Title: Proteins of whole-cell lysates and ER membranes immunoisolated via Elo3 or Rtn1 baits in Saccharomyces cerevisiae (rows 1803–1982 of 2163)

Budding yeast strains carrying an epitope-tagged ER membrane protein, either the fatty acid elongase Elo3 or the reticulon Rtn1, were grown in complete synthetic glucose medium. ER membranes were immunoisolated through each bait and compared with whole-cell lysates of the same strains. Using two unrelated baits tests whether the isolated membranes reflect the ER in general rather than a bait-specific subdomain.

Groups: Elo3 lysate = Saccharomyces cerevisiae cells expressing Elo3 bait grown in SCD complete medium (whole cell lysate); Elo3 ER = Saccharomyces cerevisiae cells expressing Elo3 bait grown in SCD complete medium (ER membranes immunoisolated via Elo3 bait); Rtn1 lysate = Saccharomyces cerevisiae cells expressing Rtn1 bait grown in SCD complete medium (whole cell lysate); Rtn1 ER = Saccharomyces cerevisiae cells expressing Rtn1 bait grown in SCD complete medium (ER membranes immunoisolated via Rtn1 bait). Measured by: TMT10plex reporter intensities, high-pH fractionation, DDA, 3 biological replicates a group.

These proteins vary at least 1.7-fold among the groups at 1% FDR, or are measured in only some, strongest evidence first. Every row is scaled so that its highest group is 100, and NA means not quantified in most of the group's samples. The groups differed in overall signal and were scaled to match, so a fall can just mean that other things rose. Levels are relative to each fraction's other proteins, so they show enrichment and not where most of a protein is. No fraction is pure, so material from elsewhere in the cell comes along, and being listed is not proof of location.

- SWI5-dependent HO expression protein 4 (SHE4) [P51534] [Elo3 lysate = 50, Elo3 ER = 92, Rtn1 lysate = 51, Rtn1 ER = 100]
- Small ribosomal subunit protein mS35 (RSM24) [Q03976] [Elo3 lysate = 100, Elo3 ER = 46, Rtn1 lysate = 100, Rtn1 ER = 37]
- Uncharacterized protein YBR085C-A (YBR085C-A) [O43137] [Elo3 lysate = 100, Elo3 ER = 21, Rtn1 lysate = 62, Rtn1 ER = 34]
- Mitotic spindle checkpoint component MAD2 (MAD2) [P40958] [Elo3 lysate = 48, Elo3 ER = 87, Rtn1 lysate = 44, Rtn1 ER = 100]
- Pleckstrin homology domain protein OPY1 (OPY1) [P38271] [Elo3 lysate = 94, Elo3 ER = 41, Rtn1 lysate = 100, Rtn1 ER = 47]
- Uracil catabolism protein 2 (URC2) [Q04411] [Elo3 lysate = 97, Elo3 ER = 53, Rtn1 lysate = 100, Rtn1 ER = 42]
- Nicotinate phosphoribosyltransferase (NPT1) [P39683] [Elo3 lysate = 100, Elo3 ER = 42, Rtn1 lysate = 96, Rtn1 ER = 41]
- Mitochondrial outer membrane protein OM45 (OM45) [P16547] [Elo3 lysate = 48, Elo3 ER = 100, Rtn1 lysate = 41, Rtn1 ER = 73]
- Vacuolar import and degradation protein 27 (VID27) [P40157] [Elo3 lysate = 53, Elo3 ER = 99, Rtn1 lysate = 54, Rtn1 ER = 100]
- tRNA (uracil(54)-C(5))-methyltransferase (TRM2) [P33753] [Elo3 lysate = 99, Elo3 ER = 37, Rtn1 lysate = 100, Rtn1 ER = 42]
- Large ribosomal subunit protein eL37A (RPL37A) [P49166] [Elo3 lysate = 93, Elo3 ER = 41, Rtn1 lysate = 100, Rtn1 ER = 52]
- Fatty acyl-CoA synthetase and RNA processing-associated kinase 1 (FRK1) [Q03002] [Elo3 lysate = 46, Elo3 ER = 90, Rtn1 lysate = 50, Rtn1 ER = 100]
- Serine/threonine protein kinase KIN1 (KIN1) [P13185] [Elo3 lysate = 51, Elo3 ER = 92, Rtn1 lysate = 52, Rtn1 ER = 100]
- cAMP-dependent protein kinase regulatory subunit (BCY1) [P07278] [Elo3 lysate = 100, Elo3 ER = 50, Rtn1 lysate = 100, Rtn1 ER = 60]
- Pre-mRNA-splicing factor ISY1 (ISY1) [P21374] [Elo3 lysate = 97, Elo3 ER = 44, Rtn1 lysate = 100, Rtn1 ER = 50]
- Heat shock transcription factor (HSF1) [P10961] [Elo3 lysate = 100, Elo3 ER = 51, Rtn1 lysate = 99, Rtn1 ER = 57]
- Maintenance of telomere capping protein 2 (MTC2) [P34246] [Elo3 lysate = 44, Elo3 ER = 99, Rtn1 lysate = 45, Rtn1 ER = 100]
- Intracellular protein transport protein USO1 (USO1) [P25386] [Elo3 lysate = 53, Elo3 ER = 98, Rtn1 lysate = 54, Rtn1 ER = 100]
- Pre-rRNA-processing protein IPI3 (IPI3) [P53877] [Elo3 lysate = 93, Elo3 ER = 52, Rtn1 lysate = 100, Rtn1 ER = 48]
- E3 ubiquitin-protein ligase PEP5 (PEP5) [P12868] [Elo3 lysate = 45, Elo3 ER = 100, Rtn1 lysate = 51, Rtn1 ER = 98]
- Ribosome biogenesis protein BMS1 (BMS1) [Q08965] [Elo3 lysate = 100, Elo3 ER = 48, Rtn1 lysate = 100, Rtn1 ER = 48]
- Uncharacterized ABC transporter ATP-binding protein YDR061W (YDR061W) [Q12298] [Elo3 lysate = 43, Elo3 ER = 95, Rtn1 lysate = 40, Rtn1 ER = 100]
- 1,4-alpha-glucan-branching enzyme (GLC3) [P32775] [Elo3 lysate = 100, Elo3 ER = 57, Rtn1 lysate = 89, Rtn1 ER = 45]
- CTP synthase 2 (URA8) [P38627] [Elo3 lysate = 98, Elo3 ER = 51, Rtn1 lysate = 100, Rtn1 ER = 64]
- Pre-mRNA-splicing factor SLU7 (SLU7) [Q02775] [Elo3 lysate = 100, Elo3 ER = 71, Rtn1 lysate = 93, Rtn1 ER = 43]
- Ribosome-interacting GTPase 1 (RBG1) [P39729] [Elo3 lysate = 100, Elo3 ER = 62, Rtn1 lysate = 99, Rtn1 ER = 49]
- Protein interacting with Hsp90 1 (PIH1) [P38768] [Elo3 lysate = 47, Elo3 ER = 100, Rtn1 lysate = 47, Rtn1 ER = 98]
- V-type proton ATPase subunit B (VMA2) [P16140] [Elo3 lysate = 100, Elo3 ER = 55, Rtn1 lysate = 92, Rtn1 ER = 46]
- Cytochrome c peroxidase, mitochondrial (CCP1) [P00431] [Elo3 lysate = 100, Elo3 ER = 50, Rtn1 lysate = 85, Rtn1 ER = 46]
- Serine/threonine-protein kinase MEC1 (MEC1) [P38111] [Elo3 lysate = 46, Elo3 ER = 100, Rtn1 lysate = 45, Rtn1 ER = 92]
- MAP kinase kinase kinase SSK2 (SSK2) [P53599] [Elo3 lysate = 54, Elo3 ER = 100, Rtn1 lysate = 54, Rtn1 ER = 100]
- Protein farnesyltransferase/geranylgeranyltransferase type-1 subunit alpha (RAM2) [P29703] [Elo3 lysate = 100, Elo3 ER = 59, Rtn1 lysate = 94, Rtn1 ER = 48]
- LSM complex subunit LSM2 (LSM2) [P38203] [Elo3 lysate = 98, Elo3 ER = 54, Rtn1 lysate = 100, Rtn1 ER = 51]
- Uncharacterized transcriptional regulatory protein YLR278C (YLR278C) [Q05854] [Elo3 lysate = 46, Elo3 ER = 100, Rtn1 lysate = 48, Rtn1 ER = 94]
- Probable serine/threonine-protein kinase KCC4 (KCC4) [P25389] [Elo3 lysate = 46, Elo3 ER = 95, Rtn1 lysate = 49, Rtn1 ER = 100]
- Cytoplasmic 60S subunit biogenesis factor REH1 (REH1) [Q06709] [Elo3 lysate = 100, Elo3 ER = 52, Rtn1 lysate = 95, Rtn1 ER = 48]
- Outer mitochondrial transmembrane helix translocase (MSP1) [P28737] [Elo3 lysate = 45, Elo3 ER = 100, Rtn1 lysate = 46, Rtn1 ER = 94]
- SNF1 protein kinase subunit beta-3 (GAL83) [Q04739] [Elo3 lysate = 100, Elo3 ER = 45, Rtn1 lysate = 95, Rtn1 ER = 51]
- Large ribosomal subunit protein uL22m (MRPL22) [P53881] [Elo3 lysate = 47, Elo3 ER = 83, Rtn1 lysate = 47, Rtn1 ER = 100]
- Eukaryotic initiation factor 4F subunit p130 (TIF4632) [P39936] [Elo3 lysate = 99, Elo3 ER = 57, Rtn1 lysate = 100, Rtn1 ER = 50]
- Threonylcarbamoyl-AMP synthase (SUA5) [P32579] [Elo3 lysate = 94, Elo3 ER = 46, Rtn1 lysate = 100, Rtn1 ER = 55]
- Dynamin-like GTPase MGM1, mitochondrial (MGM1) [P32266] [Elo3 lysate = 49, Elo3 ER = 100, Rtn1 lysate = 54, Rtn1 ER = 98]
- Folylpolyglutamate synthase (MET7) [Q08645] [Elo3 lysate = 87, Elo3 ER = 48, Rtn1 lysate = 100, Rtn1 ER = 45]
- Uncharacterized protein YGL159W (YGL159W) [P53110] [Elo3 lysate = 100, Elo3 ER = 63, Rtn1 lysate = 97, Rtn1 ER = 43]
- ATP synthase subunit gamma, mitochondrial (ATP3) [P38077] [Elo3 lysate = 100, Elo3 ER = 41, Rtn1 lysate = 89, Rtn1 ER = 44]
- Protein PDC2 (PDC2) [P32896] [Elo3 lysate = 51, Elo3 ER = 94, Rtn1 lysate = 54, Rtn1 ER = 100]
- Tyrosine-protein phosphatase 3 (PTP3) [P40048] [Elo3 lysate = 49, Elo3 ER = 100, Rtn1 lysate = 50, Rtn1 ER = 97]
- Transcription factor TFIIIB component B'' (BDP1) [P46678] [Elo3 lysate = 94, Elo3 ER = 56, Rtn1 lysate = 100, Rtn1 ER = 52]
- Protein LDB19 (LDB19) [Q12502] [Elo3 lysate = 100, Elo3 ER = 49, Rtn1 lysate = 100, Rtn1 ER = 49]
- Mitogen-activated protein kinase KSS1 (KSS1) [P14681] [Elo3 lysate = 46, Elo3 ER = 96, Rtn1 lysate = 51, Rtn1 ER = 100]
- Transcriptional regulatory protein DEP1 (DEP1) [P31385] [Elo3 lysate = 100, Elo3 ER = 55, Rtn1 lysate = 90, Rtn1 ER = 47]
- Translation machinery-associated protein 64 (TMA64) [Q04600] [Elo3 lysate = 99, Elo3 ER = 49, Rtn1 lysate = 100, Rtn1 ER = 51]
- Sulfite reductase [NADPH] flavoprotein component (MET10) [P39692] [Elo3 lysate = 100, Elo3 ER = 44, Rtn1 lysate = 97, Rtn1 ER = 45]
- Signal recognition particle subunit SRP54 (SRP54) [P20424] [Elo3 lysate = 52, Elo3 ER = 97, Rtn1 lysate = 52, Rtn1 ER = 100]
- Structural maintenance of chromosomes protein 4 (SMC4) [Q12267] [Elo3 lysate = 52, Elo3 ER = 100, Rtn1 lysate = 51, Rtn1 ER = 93]
- Nuclear polyadenylated RNA-binding protein 3 (NAB3) [P38996] [Elo3 lysate = 100, Elo3 ER = 45, Rtn1 lysate = 100, Rtn1 ER = 50]
- Transcription initiation factor IIB (SUA7) [P29055] [Elo3 lysate = 48, Elo3 ER = 91, Rtn1 lysate = 51, Rtn1 ER = 100]
- Elongation factor 1-gamma 2 (TEF4) [P36008] [Elo3 lysate = 100, Elo3 ER = 48, Rtn1 lysate = 92, Rtn1 ER = 36]
- RNA polymerase-associated protein RTF1 (RTF1) [P53064] [Elo3 lysate = 96, Elo3 ER = 47, Rtn1 lysate = 100, Rtn1 ER = 48]
- General negative regulator of transcription subunit 4 (MOT2) [P34909] [Elo3 lysate = 93, Elo3 ER = 50, Rtn1 lysate = 100, Rtn1 ER = 47]
- Trafficking protein particle complex II-specific subunit 120 (TRS120) [Q04183] [Elo3 lysate = 51, Elo3 ER = 98, Rtn1 lysate = 53, Rtn1 ER = 100]
- Small ribosomal subunit protein eS1A (RPS1A) [P33442] [Elo3 lysate = 100, Elo3 ER = 49, Rtn1 lysate = 94, Rtn1 ER = 48]
- SED5-binding protein 2 (SFB2) [P53953] [Elo3 lysate = 100, Elo3 ER = 54, Rtn1 lysate = 99, Rtn1 ER = 53]
- Large ribosomal subunit protein eL37B (RPL37B) [P51402] [Elo3 lysate = 91, Elo3 ER = 39, Rtn1 lysate = 100, Rtn1 ER = 60]
- EKC/KEOPS complex subunit CGI121 (CGI121) [Q03705] [Elo3 lysate = 100, Elo3 ER = 46, Rtn1 lysate = 93, Rtn1 ER = 46]
- Non-SCF-type F-box protein ROY1 (ROY1) [Q04847] [Elo3 lysate = 97, Elo3 ER = 45, Rtn1 lysate = 100, Rtn1 ER = 57]
- Small ribosomal subunit protein uS17m (MRPS17) [Q03246] [Elo3 lysate = 100, Elo3 ER = 52, Rtn1 lysate = 93, Rtn1 ER = 51]
- Actin (ACT1) [P60010] [Elo3 lysate = 100, Elo3 ER = 42, Rtn1 lysate = 92, Rtn1 ER = 50]
- Small ribosomal subunit protein uS5m (MRPS5) [P33759] [Elo3 lysate = 88, Elo3 ER = 40, Rtn1 lysate = 100, Rtn1 ER = 54]
- Superoxide dismutase 1 copper chaperone (CCS1) [P40202] [Elo3 lysate = 100, Elo3 ER = 38, Rtn1 lysate = 92, Rtn1 ER = 38]
- Small ribosomal subunit protein eS28A (RPS28A) [Q3E7X9] [Elo3 lysate = 100, Elo3 ER = 36, Rtn1 lysate = 76, Rtn1 ER = 44]
- U3 small nucleolar RNA-associated protein 12 (DIP2) [Q12220] [Elo3 lysate = 92, Elo3 ER = 69, Rtn1 lysate = 100, Rtn1 ER = 50]
- Histone deacetylase complex subunit CTI6 (CTI6) [Q08923] [Elo3 lysate = 100, Elo3 ER = 41, Rtn1 lysate = 100, Rtn1 ER = 48]
- Xylulose kinase (XKS1) [P42826] [Elo3 lysate = 100, Elo3 ER = 69, Rtn1 lysate = 98, Rtn1 ER = 33]
- Eisosome protein 1 (EIS1) [Q05050] [Elo3 lysate = 100, Elo3 ER = 50, Rtn1 lysate = 97, Rtn1 ER = 55]
- 27S pre-rRNA (guanosine(2922)-2'-O)-methyltransferase (SPB1) [P25582] [Elo3 lysate = 48, Elo3 ER = 83, Rtn1 lysate = 51, Rtn1 ER = 100]
- Mitochondrial protein import protein MAS5 (YDJ1) [P25491] [Elo3 lysate = 90, Elo3 ER = 50, Rtn1 lysate = 100, Rtn1 ER = 53]
- Mitochondrial acidic protein MAM33 (MAM33) [P40513] [Elo3 lysate = 100, Elo3 ER = 49, Rtn1 lysate = 98, Rtn1 ER = 46]
- 26S proteasome regulatory subunit RPN10 (RPN10) [P38886] [Elo3 lysate = 100, Elo3 ER = 40, Rtn1 lysate = 89, Rtn1 ER = 47]
- Peptide methionine sulfoxide reductase (MXR1) [P40029] [Elo3 lysate = 100, Elo3 ER = 39, Rtn1 lysate = 90, Rtn1 ER = 51]
- N-terminal acetyltransferase B complex subunit MDM20 (MDM20) [Q12387] [Elo3 lysate = 96, Elo3 ER = 54, Rtn1 lysate = 100, Rtn1 ER = 54]
- Negative growth regulatory protein NGR1 (NGR1) [P32831] [Elo3 lysate = 100, Elo3 ER = 53, Rtn1 lysate = 96, Rtn1 ER = 54]
- U1 small nuclear ribonucleoprotein component PRP42 (PRP42) [Q03776] [Elo3 lysate = 100, Elo3 ER = 59, Rtn1 lysate = 100, Rtn1 ER = 50]
- Serine/threonine-protein kinase YPK1 (YPK1) [P12688] [Elo3 lysate = 55, Elo3 ER = 87, Rtn1 lysate = 51, Rtn1 ER = 100]
- tRNA wybutosine-synthesizing protein 3 (TYW3) [P53177] [Elo3 lysate = 98, Elo3 ER = 57, Rtn1 lysate = 100, Rtn1 ER = 50]
- Dihydroorotase (URA4) [P20051] [Elo3 lysate = 99, Elo3 ER = 39, Rtn1 lysate = 100, Rtn1 ER = 55]
- Uncharacterized protein YML020W (YML020W) [Q03722] [Elo3 lysate = 49, Elo3 ER = 100, Rtn1 lysate = 53, Rtn1 ER = 92]
- Probable serine/threonine-protein kinase KKQ8 (KKQ8) [P36004] [Elo3 lysate = 45, Elo3 ER = 86, Rtn1 lysate = 46, Rtn1 ER = 100]
- Ubiquitin-ribosomal protein eS31 fusion protein (RPS31) [P05759] [Elo3 lysate = 47, Elo3 ER = 100, Rtn1 lysate = 45, Rtn1 ER = 99]
- Histone-lysine N-methyltransferase, H3 lysine-36 specific (SET2) [P46995] [Elo3 lysate = 96, Elo3 ER = 52, Rtn1 lysate = 100, Rtn1 ER = 56]
- Nuclear GTP-binding protein NUG1 (NUG1) [P40010] [Elo3 lysate = 48, Elo3 ER = 84, Rtn1 lysate = 50, Rtn1 ER = 100]
- ATP-dependent DNA helicase SRS2 (SRS2) [P12954] [Elo3 lysate = 50, Elo3 ER = 88, Rtn1 lysate = 50, Rtn1 ER = 100]
- 5'-deoxynucleotidase YGK1 (YGK1) [P53144] [Elo3 lysate = 100, Elo3 ER = 50, Rtn1 lysate = 90, Rtn1 ER = 55]
- Autophagy-related protein 2 (ATG2) [P53855] [Elo3 lysate = 51, Elo3 ER = 91, Rtn1 lysate = 55, Rtn1 ER = 100]
- Sphingolipid long chain base-responsive protein PIL1 (PIL1) [P53252] [Elo3 lysate = 100, Elo3 ER = 37, Rtn1 lysate = 91, Rtn1 ER = 32]
- ATP-dependent DNA helicase PIF1 (PIF1) [P07271] [Elo3 lysate = 45, Elo3 ER = 100, Rtn1 lysate = 69, Rtn1 ER = 95]
- Proteasome subunit alpha type-3 (PRE9) [P23638] [Elo3 lysate = 95, Elo3 ER = 51, Rtn1 lysate = 100, Rtn1 ER = 52]
- Suppressor protein STP22 of temperature-sensitive alpha-factor receptor and arginine permease (STP22) [P25604] [Elo3 lysate = 56, Elo3 ER = 100, Rtn1 lysate = 53, Rtn1 ER = 96]
- UBA domain-containing protein RUP1 (RUP1) [Q12242] [Elo3 lysate = 100, Elo3 ER = 47, Rtn1 lysate = 100, Rtn1 ER = 48]
- mRNA-binding protein PUF2 (PUF2) [Q12221] [Elo3 lysate = 48, Elo3 ER = 100, Rtn1 lysate = 48, Rtn1 ER = 92]
- Histone deacetylase HDA1 (HDA1) [P53973] [Elo3 lysate = 100, Elo3 ER = 48, Rtn1 lysate = 99, Rtn1 ER = 46]
- Topoisomerase 1-associated factor 1 (TOF1) [P53840] [Elo3 lysate = 55, Elo3 ER = 100, Rtn1 lysate = 56, Rtn1 ER = 97]
- Putative magnesium-dependent phosphatase YER134C (YER134C) [P40081] [Elo3 lysate = 99, Elo3 ER = 42, Rtn1 lysate = 100, Rtn1 ER = 52]
- Protein YGP1 (YGP1) [P38616] [Elo3 lysate = 100, Elo3 ER = 45, Rtn1 lysate = 89, Rtn1 ER = 41]
- Pre-mRNA-splicing factor 8 (PRP8) [P33334] [Elo3 lysate = 51, Elo3 ER = 100, Rtn1 lysate = 53, Rtn1 ER = 93]
- AP-3 complex subunit delta (APL5) [Q08951] [Elo3 lysate = 53, Elo3 ER = 100, Rtn1 lysate = 54, Rtn1 ER = 98]
- Restriction of telomere capping protein 4 (RTC4) [P53850] [Elo3 lysate = 56, Elo3 ER = 100, Rtn1 lysate = 52, Rtn1 ER = 92]
- ATP-dependent RNA helicase MSS116, mitochondrial (MSS116) [P15424] [Elo3 lysate = 95, Elo3 ER = 53, Rtn1 lysate = 100, Rtn1 ER = 63]
- Uracil-DNA glycosylase (UNG1) [P12887] [Elo3 lysate = 93, Elo3 ER = 53, Rtn1 lysate = 100, Rtn1 ER = 63]
- Coatomer subunit gamma (SEC21) [P32074] [Elo3 lysate = 55, Elo3 ER = 100, Rtn1 lysate = 55, Rtn1 ER = 100]
- NAD-specific glutamate dehydrogenase (GDH2) [P33327] [Elo3 lysate = 100, Elo3 ER = 52, Rtn1 lysate = 95, Rtn1 ER = 53]
- Phosphatidylinositol transfer protein PDR17 (PDR17) [P53844] [Elo3 lysate = 100, Elo3 ER = 46, Rtn1 lysate = 95, Rtn1 ER = 52]
- mRNA export factor GLE1 (GLE1) [Q12315] [Elo3 lysate = 54, Elo3 ER = 99, Rtn1 lysate = 55, Rtn1 ER = 100]
- Probable histone deacetylase HOS2 (HOS2) [P53096] [Elo3 lysate = 54, Elo3 ER = 100, Rtn1 lysate = 50, Rtn1 ER = 87]
- 6-phosphogluconate dehydrogenase, decarboxylating 2 (GND2) [P53319] [Elo3 lysate = 100, Elo3 ER = 47, Rtn1 lysate = 89, Rtn1 ER = 47]
- Intermediate cleaving peptidase 55 (ICP55) [P40051] [Elo3 lysate = 100, Elo3 ER = 56, Rtn1 lysate = 96, Rtn1 ER = 52]
- Hexaprenyl pyrophosphate synthase, mitochondrial (COQ1) [P18900] [Elo3 lysate = 51, Elo3 ER = 100, Rtn1 lysate = 53, Rtn1 ER = 92]
- Vacuolar protein sorting-associated protein 9 (VPS9) [P54787] [Elo3 lysate = 45, Elo3 ER = 81, Rtn1 lysate = 46, Rtn1 ER = 100]
- Small ribosomal subunit protein uS2m (MRP4) [P32902] [Elo3 lysate = 54, Elo3 ER = 100, Rtn1 lysate = 50, Rtn1 ER = 95]
- Uncharacterized protein YMR196W (YMR196W) [Q04336] [Elo3 lysate = 100, Elo3 ER = 48, Rtn1 lysate = 88, Rtn1 ER = 49]
- Mitosis inhibitor protein kinase SWE1 (SWE1) [P32944] [Elo3 lysate = 59, Elo3 ER = 100, Rtn1 lysate = 53, Rtn1 ER = 90]
- ATP-dependent molecular chaperone HSC82 (HSC82) [P15108] [Elo3 lysate = 100, Elo3 ER = 46, Rtn1 lysate = 93, Rtn1 ER = 50]
- Structural maintenance of chromosomes protein 5 (SMC5) [Q08204] [Elo3 lysate = 54, Elo3 ER = 100, Rtn1 lysate = 55, Rtn1 ER = 95]
- Transcription elongation factor SPT5 (SPT5) [P27692] [Elo3 lysate = 100, Elo3 ER = 56, Rtn1 lysate = 97, Rtn1 ER = 56]
- Heat shock protein 78, mitochondrial (HSP78) [P33416] [Elo3 lysate = 100, Elo3 ER = 56, Rtn1 lysate = 90, Rtn1 ER = 50]
- Rho-GTPase-activating protein LRG1 (LRG1) [P35688] [Elo3 lysate = 54, Elo3 ER = 94, Rtn1 lysate = 58, Rtn1 ER = 100]
- Coatomer subunit beta (SEC26) [P41810] [Elo3 lysate = 57, Elo3 ER = 100, Rtn1 lysate = 58, Rtn1 ER = 98]
- Enhancer of translation termination 1 (ETT1) [Q08421] [Elo3 lysate = 100, Elo3 ER = 49, Rtn1 lysate = 95, Rtn1 ER = 55]
- Uncharacterized protein YKR078W (YKR078W) [P36158] [Elo3 lysate = 53, Elo3 ER = 87, Rtn1 lysate = 52, Rtn1 ER = 100]
- Autophagy-related protein 19 (ATG19) [P35193] [Elo3 lysate = 100, Elo3 ER = 46, Rtn1 lysate = 86, Rtn1 ER = 45]
- N-terminal acetyltransferase A complex subunit NAT1 (NAT1) [P12945] [Elo3 lysate = 99, Elo3 ER = 53, Rtn1 lysate = 100, Rtn1 ER = 56]
- Pre-mRNA-splicing factor RDS3 (RDS3) [Q06835] [Elo3 lysate = 100, Elo3 ER = 51, Rtn1 lysate = 100, Rtn1 ER = 51]
- Regulatory protein SIR3 (SIR3) [P06701] [Elo3 lysate = 53, Elo3 ER = 100, Rtn1 lysate = 55, Rtn1 ER = 81]
- Vacuolar serine-type carboxypeptidase ATG42 (ATG42) [P38109] [Elo3 lysate = 100, Elo3 ER = 64, Rtn1 lysate = 92, Rtn1 ER = 47]
- Vacuolar protein sorting-associated protein 3 (VPS3) [P23643] [Elo3 lysate = 52, Elo3 ER = 97, Rtn1 lysate = 54, Rtn1 ER = 100]
- Regulatory protein SWI6 (SWI6) [P09959] [Elo3 lysate = 97, Elo3 ER = 54, Rtn1 lysate = 100, Rtn1 ER = 55]
- Omega-amidase NIT3 (NIT3) [P49954] [Elo3 lysate = 100, Elo3 ER = 43, Rtn1 lysate = 98, Rtn1 ER = 58]
- Vacuolar membrane-associated protein IML1 (IML1) [P47170] [Elo3 lysate = 53, Elo3 ER = 93, Rtn1 lysate = 58, Rtn1 ER = 100]
- Heat shock protein SSA1 (SSA1) [P10591] [Elo3 lysate = 99, Elo3 ER = 51, Rtn1 lysate = 100, Rtn1 ER = 62]
- Large subunit GTPase 1 (LSG1) [P53145] [Elo3 lysate = 98, Elo3 ER = 52, Rtn1 lysate = 100, Rtn1 ER = 55]
- Actin-related protein 2/3 complex subunit 3 (ARC18) [Q05933] [Elo3 lysate = 100, Elo3 ER = 47, Rtn1 lysate = 92, Rtn1 ER = 51]
- Nuclear mRNA export protein SAC3 (SAC3) [P46674] [Elo3 lysate = 54, Elo3 ER = 100, Rtn1 lysate = 54, Rtn1 ER = 91]
- Nucleoporin NUP133 (NUP133) [P36161] [Elo3 lysate = 54, Elo3 ER = 100, Rtn1 lysate = 54, Rtn1 ER = 80]
- 2',3'-cyclic-nucleotide 3'-phosphodiesterase (CPD1) [P53314] [Elo3 lysate = 100, Elo3 ER = 52, Rtn1 lysate = 100, Rtn1 ER = 54]
- RNA polymerase-associated protein LEO1 (LEO1) [P38439] [Elo3 lysate = 100, Elo3 ER = 67, Rtn1 lysate = 90, Rtn1 ER = 52]
- CTP synthase 1 (URA7) [P28274] [Elo3 lysate = 100, Elo3 ER = 61, Rtn1 lysate = 100, Rtn1 ER = 55]
- T-complex protein 1 subunit epsilon (CCT5) [P40413] [Elo3 lysate = 99, Elo3 ER = 55, Rtn1 lysate = 100, Rtn1 ER = 62]
- Anaphase-promoting complex subunit CDC16 (CDC16) [P09798] [Elo3 lysate = 56, Elo3 ER = 100, Rtn1 lysate = 55, Rtn1 ER = 98]
- CCR4-Not complex 3'-5'-exoribonuclease subunit Ccr4 (CCR4) [P31384] [Elo3 lysate = 56, Elo3 ER = 95, Rtn1 lysate = 55, Rtn1 ER = 100]
- Hydroxymethylpyrimidine/phosphomethylpyrimidine kinase THI20 (THI20) [Q08224] [Elo3 lysate = 100, Elo3 ER = 54, Rtn1 lysate = 99, Rtn1 ER = 41]
- Phosphatidylinositol 3-kinase VPS34 (VPS34) [P22543] [Elo3 lysate = 53, Elo3 ER = 100, Rtn1 lysate = 58, Rtn1 ER = 98]
- Peroxisomal ATPase PEX1 (PEX1) [P24004] [Elo3 lysate = 51, Elo3 ER = 96, Rtn1 lysate = 51, Rtn1 ER = 100]
- Serine/threonine-protein kinase YPK2/YKR2 (YPK2) [P18961] [Elo3 lysate = 52, Elo3 ER = 85, Rtn1 lysate = 52, Rtn1 ER = 100]
- U3 small nucleolar ribonucleoprotein protein LCP5 (LCP5) [P40079] [Elo3 lysate = 98, Elo3 ER = 68, Rtn1 lysate = 100, Rtn1 ER = 49]
- Cytochrome b-c1 complex subunit 1, mitochondrial (COR1) [P07256] [Elo3 lysate = 61, Elo3 ER = 100, Rtn1 lysate = 53, Rtn1 ER = 82]
- Rho-type GTPase-activating protein 1 (RGA1) [P39083] [Elo3 lysate = 53, Elo3 ER = 100, Rtn1 lysate = 55, Rtn1 ER = 100]
- Large ribosomal subunit protein eL42A (RPL42A) [P0CX27] [Elo3 lysate = 99, Elo3 ER = 53, Rtn1 lysate = 100, Rtn1 ER = 55]
- Casein kinase II subunit beta (CKB1) [P43639] [Elo3 lysate = 100, Elo3 ER = 50, Rtn1 lysate = 99, Rtn1 ER = 54]
- LSM complex subunit LSM3 (LSM3) [P57743] [Elo3 lysate = 100, Elo3 ER = 43, Rtn1 lysate = 86, Rtn1 ER = 33]
- Phosphatidylinositol transfer protein SFH5 (SFH5) [P47008] [Elo3 lysate = 96, Elo3 ER = 47, Rtn1 lysate = 100, Rtn1 ER = 57]
- Down-regulator of invasive growth 1 (DIG1) [Q03063] [Elo3 lysate = 94, Elo3 ER = 43, Rtn1 lysate = 100, Rtn1 ER = 45]
- Regulatory protein PHO2 (PHO2) [P07269] [Elo3 lysate = 100, Elo3 ER = 49, Rtn1 lysate = 98, Rtn1 ER = 47]
- Large ribosomal subunit protein uL15 (RPL28) [P02406] [Elo3 lysate = 46, Elo3 ER = 83, Rtn1 lysate = 46, Rtn1 ER = 100]
- Cell wall mannoprotein CIS3 (CIS3) [P47001] [Elo3 lysate = 100, Elo3 ER = 51, Rtn1 lysate = 87, Rtn1 ER = 39]
- Paxillin-like protein 1 (PXL1) [P36166] [Elo3 lysate = 51, Elo3 ER = 98, Rtn1 lysate = 54, Rtn1 ER = 100]
- RHO GTPase-activating protein RGD1 (RGD1) [P38339] [Elo3 lysate = 53, Elo3 ER = 88, Rtn1 lysate = 53, Rtn1 ER = 100]
- AP-1 complex subunit mu-1-I (APM1) [Q00776] [Elo3 lysate = 53, Elo3 ER = 100, Rtn1 lysate = 56, Rtn1 ER = 82]
- Uncharacterized oxidoreductase YIR035C (YIR035C) [P40579] [Elo3 lysate = 96, Elo3 ER = 42, Rtn1 lysate = 100, Rtn1 ER = 51]
- Signal recognition particle subunit SRP72 (SRP72) [P38688] [Elo3 lysate = 97, Elo3 ER = 56, Rtn1 lysate = 100, Rtn1 ER = 58]
- Regulator of Ty1 transposition protein 107 (RTT107) [P38850] [Elo3 lysate = 55, Elo3 ER = 89, Rtn1 lysate = 57, Rtn1 ER = 100]
- Regulatory protein ADR1 (ADR1) [P07248] [Elo3 lysate = 52, Elo3 ER = 87, Rtn1 lysate = 60, Rtn1 ER = 100]
- Protein SSD1 (SSD1) [P24276] [Elo3 lysate = 100, Elo3 ER = 50, Rtn1 lysate = 96, Rtn1 ER = 48]
- Ubiquitin-conjugating enzyme variant MMS2 (MMS2) [P53152] [Elo3 lysate = 100, Elo3 ER = 49, Rtn1 lysate = 87, Rtn1 ER = 54]
- Ribose-phosphate pyrophosphokinase 1 (PRS1) [P32895] [Elo3 lysate = 99, Elo3 ER = 63, Rtn1 lysate = 100, Rtn1 ER = 43]
- Aminodeoxychorismate synthase (ABZ1) [P37254] [Elo3 lysate = 94, Elo3 ER = 41, Rtn1 lysate = 100, Rtn1 ER = 55]
- Protein MUK1 (MUK1) [Q02866] [Elo3 lysate = 54, Elo3 ER = 99, Rtn1 lysate = 54, Rtn1 ER = 100]
- Cytochrome c oxidase subunit 12, mitochondrial (COX12) [Q01519] [Elo3 lysate = 100, Elo3 ER = 58, Rtn1 lysate = 95, Rtn1 ER = 45]
- KH domain-containing protein YLL032C (YLL032C) [Q07834] [Elo3 lysate = 53, Elo3 ER = 100, Rtn1 lysate = 60, Rtn1 ER = 99]
- Rho-GTPase-activating protein RGD2 (RGD2) [P43556] [Elo3 lysate = 54, Elo3 ER = 100, Rtn1 lysate = 56, Rtn1 ER = 97]
- Protein SIS1 (SIS1) [P25294] [Elo3 lysate = 100, Elo3 ER = 56, Rtn1 lysate = 97, Rtn1 ER = 58]